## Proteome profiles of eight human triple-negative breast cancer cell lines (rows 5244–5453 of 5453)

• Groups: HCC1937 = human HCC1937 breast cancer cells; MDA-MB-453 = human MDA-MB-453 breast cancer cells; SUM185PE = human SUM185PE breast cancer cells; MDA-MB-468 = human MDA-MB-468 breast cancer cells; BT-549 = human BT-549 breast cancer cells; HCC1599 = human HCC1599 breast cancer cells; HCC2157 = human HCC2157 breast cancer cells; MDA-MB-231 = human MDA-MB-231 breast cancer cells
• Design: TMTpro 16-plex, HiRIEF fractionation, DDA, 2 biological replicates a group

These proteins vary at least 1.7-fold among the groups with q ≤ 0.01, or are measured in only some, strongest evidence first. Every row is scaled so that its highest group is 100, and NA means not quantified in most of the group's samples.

gene,description,HCC1937,MDA-MB-453,SUM185PE,MDA-MB-468,BT-549,HCC1599,HCC2157,MDA-MB-231
BOP1,Ribosome biogenesis protein BOP1,69,64,59,53,65,100,83,64
GTF2H3,general transcription factor IIH subunit 3,57,100,66,63,71,74,78,90
NAA80,N-alpha-acetyltransferase 80,93,62,51,52,100,55,81,77
PPP1R15B,Protein phosphatase 1 regulatory subunit 15B,64,59,100,64,58,76,63,51
ZNF791,Zinc finger protein 791,75,72,100,68,62,78,68,55
MIF4GD,MIF4G domain-containing protein,73,100,63,78,52,93,96,58
UCKL1,Uridine-cytidine kinase-like 1,57,83,71,61,59,69,100,82
NAA10,N-alpha-acetyltransferase 10,100,61,69,66,81,70,50,68
ARL13B,ADP ribosylation factor like GTPase 13B,63,79,73,92,77,55,54,100
ARHGEF39,Rho guanine nucleotide exchange factor 39,93,88,67,86,82,100,70,56
PPP1R35,Protein phosphatase 1 regulatory subunit 35,74,59,84,71,100,63,50,82
DNAJB9,DnaJ homolog subfamily B member 9,66,54,100,76,78,68,78,73
SERINC3,Serine incorporator 3,59,58,69,63,100,50,59,73
ACTMAP,Actin maturation protease,100,69,56,68,59,65,63,75
YIF1B,Protein YIF1B,54,63,65,83,96,79,55,100
DUSP3,Dual specificity protein phosphatase 3,94,56,100,68,59,77,63,83
PLEKHO2,Pleckstrin homology domain-containing family O member 2,100,70,72,62,86,70,51,86
EXOSC2,Exosome complex component RRP4,72,82,72,58,83,100,69,84
SOX13,Transcription factor SOX-13,80,100,89,70,52,65,53,51
PCCB,"Propionyl-CoA carboxylase beta chain, mitochondrial",100,93,90,97,70,85,54,71
SEC23B,Protein transport protein Sec23B,50,73,60,69,54,55,100,60
HDAC1,Histone deacetylase 1,57,84,100,66,58,71,98,65
HDHD3,Haloacid dehalogenase-like hydrolase domain-containing protein 3,93,51,81,60,54,90,100,57
ABLIM1,Actin-binding LIM protein 1,94,73,59,94,54,68,100,79
HMG20B,SWI/SNF-related matrix-associated actin-dependent regulator of chromatin subfamily E member 1-related,71,100,75,80,52,64,65,52
RWDD2A,RWD domain-containing protein 2A,63,94,70,80,100,66,57,60
SDHA,"Succinate dehydrogenase [ubiquinone] flavoprotein subunit, mitochondrial",67,51,58,66,63,57,100,66
ITGB1BP1,Integrin beta-1-binding protein 1,58,77,76,66,100,65,77,69
SYNJ1,synaptojanin 1,50,78,60,100,79,50,59,72
USP16,Ubiquitin carboxyl-terminal hydrolase 16,57,75,74,100,80,77,81,93
LAMTOR3,Ragulator complex protein LAMTOR3,81,88,74,65,100,57,70,59
SIPA1L3,Signal-induced proliferation-associated 1-like protein 3,55,80,97,80,67,100,58,74
UNC119B,Protein unc-119 homolog B,85,83,100,74,52,69,67,57
MCUB,"Calcium uniporter regulatory subunit MCUb, mitochondrial",54,62,51,63,75,58,100,74
NELFB,Negative elongation factor B,67,81,67,54,65,100,65,65
FSAF1,40S small subunit processome assembly factor 1,72,59,63,80,63,100,75,51
IDE,insulin degrading enzyme,52,100,96,69,75,76,75,72
DHX16,Pre-mRNA-splicing factor ATP-dependent RNA helicase DHX16,59,68,55,100,69,74,63,80
NHLRC2,NHL repeat-containing protein 2,55,77,91,68,64,60,60,100
AKIP1,A-kinase-interacting protein 1,69,64,57,68,81,58,60,100
WTAP,Pre-mRNA-splicing regulator WTAP,70,59,53,55,100,82,50,54
SESTD1,SEC14 domain and spectrin repeat-containing protein 1,67,54,67,77,74,65,100,64
ZNF350,zinc finger protein 350,100,71,67,70,54,54,69,50
AP1S1,adaptor related protein complex 1 subunit sigma 1,81,100,96,69,62,74,75,55
RNASEH2C,Ribonuclease H2 subunit C,73,91,61,81,71,86,56,100
DAXX,Death domain-associated protein 6,82,65,54,90,100,78,57,66
TMEM143,Transmembrane protein 143,61,72,81,66,53,68,100,77
HDDC2,5'-deoxynucleotidase HDDC2,76,98,62,81,70,100,55,64
UHMK1,Serine/threonine-protein kinase Kist,64,100,72,60,57,70,77,70
SBF2,SET binding factor 2,55,58,100,56,67,73,63,81
ZNF799,zinc finger protein 799,78,97,100,91,63,100,73,54
VPS45,Vacuolar protein sorting-associated protein 45,54,86,78,56,67,70,100,68
KNL1,Outer kinetochore KNL1 complex subunit KNL1,81,100,50,82,84,90,84,78
EIF3K,Eukaryotic translation initiation factor 3 subunit K,68,51,58,67,62,100,59,72
ZNF623,Zinc finger protein 623,100,56,76,61,68,88,78,56
ALKBH7,"Alpha-ketoglutarate-dependent dioxygenase alkB homolog 7, mitochondrial",100,68,60,66,64,61,96,56
GUF1,"Translation factor GUF1, mitochondrial",58,74,58,56,62,100,94,66
CYLD,Ubiquitin carboxyl-terminal hydrolase CYLD,93,96,62,93,86,55,73,100
PGLS,6-phosphogluconolactonase,100,66,74,97,53,61,64,75
SLC7A6OS,Probable RNA polymerase II nuclear localization protein SLC7A6OS,100,56,51,63,61,55,57,68
PTRH1,peptidyl-tRNA hydrolase 1 homolog,83,53,72,64,61,61,100,59
PIK3C3,phosphatidylinositol 3-kinase catalytic subunit type 3,53,84,81,82,98,84,95,100
UBAC1,Ubiquitin-associated domain-containing protein 1,100,51,92,70,63,56,51,63
NRBF2,Nuclear receptor-binding factor 2,70,55,100,73,89,65,56,91
MAPK14,Mitogen-activated protein kinase 14,72,69,59,62,58,59,91,100
TCIRG1,V-type proton ATPase 116 kDa subunit a 3,53,88,95,78,100,57,70,80
PPP1R13B,protein phosphatase 1 regulatory subunit 13B,100,88,75,79,56,67,88,76
NEMP1,Nuclear envelope integral membrane protein 1,54,81,100,75,93,77,83,80
PPM1D,"protein phosphatase, Mg2+/Mn2+ dependent 1D",55,100,61,75,59,99,87,74
UTP14A,U3 small nucleolar RNA-associated protein 14 homolog A,88,57,70,100,91,73,85,81
PPIE,Peptidyl-prolyl cis-trans isomerase E,76,78,55,100,61,90,60,65
UNKL,unk like zinc finger,75,66,61,71,57,100,55,57
SPPL2A,Signal peptide peptidase-like 2A,79,100,68,66,71,54,58,54
PABIR1,PPP2R1A-PPP2R2A-interacting phosphatase regulator 1,98,52,100,70,75,88,75,76
ILVBL,2-hydroxyacyl-CoA lyase 2,53,85,100,64,62,68,94,70
KDM3A,Lysine-specific demethylase 3A,61,80,58,71,71,68,100,56
TXNRD3,thioredoxin reductase 3,67,54,59,69,51,90,100,74
CACUL1,CDK2-associated and cullin domain-containing protein 1,62,61,100,74,54,67,67,66
AIFM1,apoptosis inducing factor mitochondria associated 1,65,69,60,72,100,84,87,53
FLVCR1,Choline/ethanolamine transporter FLVCR1,60,89,58,77,63,100,85,53
WDTC1,WD and tetratricopeptide repeats protein 1,57,71,100,53,69,64,73,60
UFSP1,Ufm1-specific protease 1,80,57,76,75,63,65,100,73
KIF1B,Kinesin-like protein KIF1B,63,78,52,74,59,67,100,85
BCOR,BCL6 corepressor,57,100,69,65,68,70,72,56
TPD52L2,Tumor protein D54,100,51,91,64,64,78,68,74
LIPT1,lipoyltransferase 1,53,98,100,79,70,94,100,69
UBL5,Ubiquitin-like protein 5,64,64,53,100,60,64,55,54
STXBP3,Syntaxin-binding protein 3,100,89,56,74,96,64,70,69
PAFAH1B3,Platelet-activating factor acetylhydrolase IB subunit alpha1,74,97,100,80,65,60,56,55
CTBP2,C-terminal-binding protein 2,66,82,63,58,58,100,86,64
HSD3B7,3 beta-hydroxysteroid dehydrogenase type 7,59,100,56,57,71,65,54,58
CHMP1B,Charged multivesicular body protein 1b,87,52,63,100,61,99,55,56
ARHGAP26,Rho GTPase activating protein 26,88,62,71,79,94,55,75,100
RBFA,"Putative ribosome-binding factor A, mitochondrial",70,87,65,75,75,68,100,57
TMUB1,transmembrane and ubiquitin like domain containing 1,100,70,94,83,99,58,55,84
PPP1R12C,Protein phosphatase 1 regulatory subunit 12C,100,83,100,85,74,71,57,77
MTHFD1,"methylenetetrahydrofolate dehydrogenase, cyclohydrolase and formyltetrahydrofolate synthetase 1",79,100,61,58,82,64,77,88
RNF13,E3 ubiquitin-protein ligase RNF13,100,65,89,55,69,99,71,53
METTL26,Methyltransferase-like 26,58,100,82,55,55,56,86,59
TXNL4B,Thioredoxin-like protein 4B,100,56,58,55,78,71,56,66
POMGNT2,"Protein O-linked-mannose beta-1,4-N-acetylglucosaminyltransferase 2",54,72,84,66,66,95,100,69
NAA15,"N-alpha-acetyltransferase 15, NatA auxiliary subunit",100,65,68,70,92,70,53,89
PABIR2,PABIR family member 2,70,59,58,74,100,53,58,69
DIS3L,DIS3-like exonuclease 1,64,55,56,61,61,100,63,80
PHC2,Polyhomeotic-like protein 2,55,74,86,63,94,78,60,100
ATG16L1,Autophagy-related protein 16-1,55,88,90,100,95,74,81,84
SHCBP1,SHC SH2 domain-binding protein 1,100,72,53,85,98,55,55,88
HMG20A,High mobility group protein 20A,96,57,98,70,62,100,55,54
SANBR,SANT and BTB domain regulator of class switch recombination,55,63,58,100,74,65,73,57
NUDT15,Nucleotide triphosphate diphosphatase NUDT15,90,100,64,61,87,66,55,83
CANX,Calnexin,94,61,100,74,71,55,70,81
ZFP37,Zinc finger protein 37 homolog,85,82,56,62,89,100,67,77
PLEKHA8,Pleckstrin homology domain-containing family A member 8,75,71,100,57,76,69,74,74
ENSP00000499350.1,novel protein,100,56,71,64,73,59,59,78
PRXL2B,Prostamide/prostaglandin F synthase,73,100,81,73,57,66,87,100
CYB5D2,Neuferricin,74,56,74,71,100,61,68,84
PAFAH2,"Platelet-activating factor acetylhydrolase 2, cytoplasmic",56,63,100,77,77,81,80,68
RBBP5,Retinoblastoma-binding protein 5,53,94,68,72,71,100,87,65
MFN1,Mitofusin-1,60,71,57,52,56,100,87,61
MTMR14,"Phosphatidylinositol-3,5-bisphosphate 3-phosphatase MTMR14",55,71,73,62,81,71,83,100
RBSN,Rabenosyn-5,75,70,100,62,65,80,57,78
VTI1B,Vesicle transport through interaction with t-SNAREs homolog 1B,81,90,100,61,89,56,55,64
VHL,von Hippel-Lindau disease tumor suppressor,83,63,90,54,100,68,91,75
ADH5,Alcohol dehydrogenase class-3,54,71,57,75,96,61,72,100
GTF3C1,General transcription factor 3C polypeptide 1,55,100,69,68,62,90,76,54
RAD18,E3 ubiquitin-protein ligase RAD18,85,80,57,67,86,90,60,100
BCDIN3D,RNA 5'-monophosphate methyltransferase,74,99,97,70,100,78,77,55
EMG1,Ribosomal RNA small subunit methyltransferase NEP1,55,53,60,60,70,69,100,72
TTI2,TELO2 interacting protein 2,100,68,69,54,100,91,79,64
NSL1,Kinetochore-associated protein NSL1 homolog,100,90,55,58,64,87,74,65
CRNKL1,Crooked neck-like protein 1,55,100,63,67,62,78,87,63
COG5,component of oligomeric golgi complex 5,62,66,100,70,56,66,67,67
PYGO2,Pygopus homolog 2,67,67,82,68,53,100,70,55
TUT7,Terminal uridylyltransferase 7,80,53,73,76,100,92,97,91
STRADA,STE20 related adaptor alpha,55,80,67,72,81,63,78,100
SMAD2,SMAD family member 2,54,100,83,91,90,74,96,83
GALNT11,Polypeptide N-acetylgalactosaminyltransferase 11,61,93,60,57,68,54,100,66
RFC5,Replication factor C subunit 5,86,100,58,78,99,88,96,96
USP10,Ubiquitin carboxyl-terminal hydrolase 10,100,65,57,86,77,76,64,68
DTX3,deltex E3 ubiquitin ligase 3,82,93,54,67,100,83,73,75
SET,Protein SET,99,70,100,59,64,97,75,54
MRPL3,Large ribosomal subunit protein uL3m,57,76,67,72,67,75,100,80
CDC42EP1,Cdc42 effector protein 1,96,53,91,80,100,93,86,68
TIMM50,Mitochondrial import inner membrane translocase subunit TIM50,67,55,55,75,57,100,58,58
ASL,Argininosuccinate lyase,63,97,65,81,58,88,100,98
UBE2E1,ubiquitin conjugating enzyme E2 E1,72,67,62,70,87,100,55,67
KAT2A,Histone acetyltransferase KAT2A,58,74,57,66,61,95,100,64
CNTROB,Centrobin,100,56,75,78,85,80,53,71
TXNDC15,thioredoxin domain containing 15,86,70,77,77,100,56,71,78
MIEF2,Mitochondrial dynamics protein MID49,95,100,79,60,67,55,97,70
UTP6,U3 small nucleolar RNA-associated protein 6 homolog,54,59,57,66,63,97,100,71
XAB2,Pre-mRNA-splicing factor SYF1,59,99,56,70,63,100,78,67
DHX15,ATP-dependent RNA helicase DHX15,55,90,73,79,80,100,83,77
ZNF518A,Zinc finger protein 518A,67,78,76,84,54,83,100,63
TRAF2,TNF receptor-associated factor 2,57,100,68,63,64,63,68,66
PHPT1,14 kDa phosphohistidine phosphatase,79,98,100,67,68,62,55,94
OAF,Out at first protein homolog,100,65,58,76,76,72,82,75
NME6,NME/NM23 nucleoside diphosphate kinase 6,100,55,82,58,68,60,81,95
ARHGAP31,Rho GTPase-activating protein 31,77,60,54,100,80,79,87,92
DDX52,Probable ATP-dependent RNA helicase DDX52,58,59,61,65,58,100,82,72
CYB561,cytochrome b561,56,67,84,54,59,58,100,54
PLEKHA3,Pleckstrin homology domain-containing family A member 3,75,72,100,77,75,70,58,82
KCNQ5,Potassium voltage-gated channel subfamily KQT member 5,73,71,69,55,99,72,71,100
AP2A2,AP-2 complex subunit alpha-2,55,56,59,59,68,74,100,85
CRELD2,Protein disulfide isomerase CRELD2,90,100,86,81,80,56,57,54
MARS1,"Methionine--tRNA ligase, cytoplasmic",60,75,75,100,75,55,59,82
GEN1,Flap endonuclease GEN homolog 1,72,83,72,100,69,78,57,71
COQ4,"Ubiquinone biosynthesis protein COQ4 homolog, mitochondrial",80,74,74,79,54,100,73,61
KLF12,Krueppel-like factor 12,73,56,87,69,100,91,77,99
ARRB2,Beta-arrestin-2,56,69,100,67,89,72,82,63
TSEN34,tRNA splicing endonuclease subunit 34,100,70,83,71,62,68,58,55
RFC2,Replication factor C subunit 2,100,84,56,69,83,75,75,82
RAD51,DNA repair protein RAD51 homolog 1,96,100,57,80,83,93,99,91
RAB40C,Ras-related protein Rab-40C,61,87,67,73,55,60,100,66
NCAPG,Condensin complex subunit 3,88,56,61,80,96,91,70,100
C3orf33,Protein C3orf33,80,84,64,57,57,83,100,69
CRKL,Crk-like protein,100,86,70,77,92,54,68,71
UNK,RING finger protein unkempt homolog,72,83,72,75,55,100,83,60
TASOR,Protein TASOR,58,100,56,55,72,64,60,63
EEF2,Elongation factor 2,55,72,80,66,86,65,100,71
N4BP2,NEDD4-binding protein 2,57,62,100,55,58,64,55,60
CKAP5,Cytoskeleton-associated protein 5,57,69,70,87,100,89,60,99
IFT74,Intraflagellar transport protein 74 homolog,73,66,56,64,100,62,67,90
SEC31A,"SEC31 homolog A, COPII coat complex component",64,74,100,55,75,56,84,73
FBXO33,F-box only protein 33,54,88,93,67,88,64,71,100
ZNF627,Zinc finger protein 627,80,80,100,80,80,96,81,57
TRIP13,Pachytene checkpoint protein 2 homolog,92,56,65,82,87,91,100,69
STX10,syntaxin 10,90,63,64,100,80,56,61,80
DNAJB2,DnaJ homolog subfamily B member 2,93,90,91,100,55,56,64,62
RHBDD1,Rhomboid-related protein 4,57,67,90,100,85,73,57,79
CENPI,centromere protein I,60,75,58,77,96,100,95,72
RBL1,Retinoblastoma-like protein 1,66,76,55,69,100,80,85,100
SRXN1,Sulfiredoxin-1,79,57,94,94,61,61,56,100
FBXL19,F-box and leucine rich repeat protein 19,99,100,85,73,76,83,68,57
INPP5F,inositol polyphosphate-5-phosphatase F,60,69,100,64,57,67,81,89
NTPCR,Cancer-related nucleoside-triphosphatase,86,100,69,73,61,93,78,57
HAGH,"Hydroxyacylglutathione hydrolase, mitochondrial",84,100,95,74,57,96,78,86
OGFOD3,2-oxoglutarate and iron-dependent oxygenase domain-containing protein 3,60,75,66,70,59,57,100,80
B3GALNT2,"beta-1,3-N-acetylgalactosaminyltransferase 2",56,99,84,71,76,70,100,71
NXT1,NTF2-related export protein 1,83,87,89,57,88,81,100,81
ITPKC,Inositol-trisphosphate 3-kinase C,73,75,100,81,66,76,56,73
ZNF346,Zinc finger protein 346,100,68,92,84,71,99,57,65
BTBD2,BTB/POZ domain-containing protein 2,68,100,73,70,70,74,57,66
DCLRE1A,DNA cross-link repair 1A protein,57,100,66,75,72,64,71,76
RGP1,RAB6A-GEF complex partner protein 2,57,85,99,85,99,73,100,69
SNX17,Sorting nexin-17,57,100,64,70,97,64,100,86
ZNF800,Zinc finger protein 800,57,93,78,92,66,82,100,98
PHF23,PHD finger protein 23,83,63,81,60,100,78,62,58
TTC21B,tetratricopeptide repeat domain 21B,58,87,79,67,89,81,100,76
TOPBP1,DNA topoisomerase II binding protein 1,68,86,58,82,85,87,100,68